**Undeclared human plasma proteins in unused IVF embryo culture media from two manufacturers and in protein-free medium supplemented with serum-derived albumin**

Commercial IVF embryo culture media usually declare human serum albumin as their only protein, and that albumin is typically purified from donated human blood; this study found hundreds of undeclared proteins in unused media. Unused medium from several production lots of two commercial products was compared with a protein-free base medium supplemented with plasma-derived albumin from two different batches. Any other human proteins found here were carried in with the albumin or introduced during manufacture or handling, not made by embryos.

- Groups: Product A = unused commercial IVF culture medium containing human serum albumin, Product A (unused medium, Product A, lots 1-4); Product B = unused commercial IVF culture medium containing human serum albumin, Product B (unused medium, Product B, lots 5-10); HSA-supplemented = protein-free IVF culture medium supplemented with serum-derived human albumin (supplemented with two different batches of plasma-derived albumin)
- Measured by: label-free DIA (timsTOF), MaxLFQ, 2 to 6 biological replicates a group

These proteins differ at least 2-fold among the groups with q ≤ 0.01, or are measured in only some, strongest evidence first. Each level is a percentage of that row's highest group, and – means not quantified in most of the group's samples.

| Gene | Accession | Protein | Product A | Product B | HSA-supplemented |
| --- | --- | --- | --- | --- | --- |
| APOH | P02749 | Beta-2-glycoprotein 1 | 33 | 100 | 39 |
| APOC1 | P02654 | Apolipoprotein C-I | 26 | 100 | 29 |
| KLKB1 | P03952 | Plasma kallikrein | 20 | 100 | – |
| CPN1 | P15169 | Carboxypeptidase N catalytic chain | 66 | 30 | 100 |
| SHBG | P04278 | Sex hormone-binding globulin | 31 | 100 | 43 |
| ITIH4 | Q14624 | Inter-alpha-trypsin inhibitor heavy chain H4 | 69 | 17 | 100 |
| CPN2 | P22792 | Carboxypeptidase N subunit 2 | 77 | 39 | 100 |
| SERPINA1 | P01009 | Alpha-1-antitrypsin | 100 | 41 | 66 |
| CP | P00450 | Ceruloplasmin | 49 | 100 | 84 |
| IL1RAP | Q9NPH3 | Interleukin-1 receptor accessory protein | 40 | 100 | 42 |
| SERPING1 | P05155 | Plasma protease C1 inhibitor | 100 | 43 | 74 |
| SERPINC1 | P01008 | Antithrombin-III | 32 | 100 | 39 |
| SERPINA6 | P08185 | Corticosteroid-binding globulin | 85 | 44 | 100 |
| LRG1 | P02750 | Leucine-rich alpha-2-glycoprotein | 100 | 37 | 82 |
| AGT | P01019 | Angiotensinogen | 93 | 44 | 100 |
| BCHE | P06276 | Cholinesterase | 51 | 47 | 100 |

Nearly every protein listed is a circulating plasma protein made mainly by the liver, including serine protease inhibitors, apolipoproteins, carrier globulins and the carboxypeptidase N subunits. This is what carryover from blood-derived albumin would be expected to look like. Product B holds the most APOH, APOC1, SHBG and antithrombin-III, and plasma kallikrein was not detected in the albumin-supplemented medium, so the mix of co-purified proteins depends on the product and on the albumin source.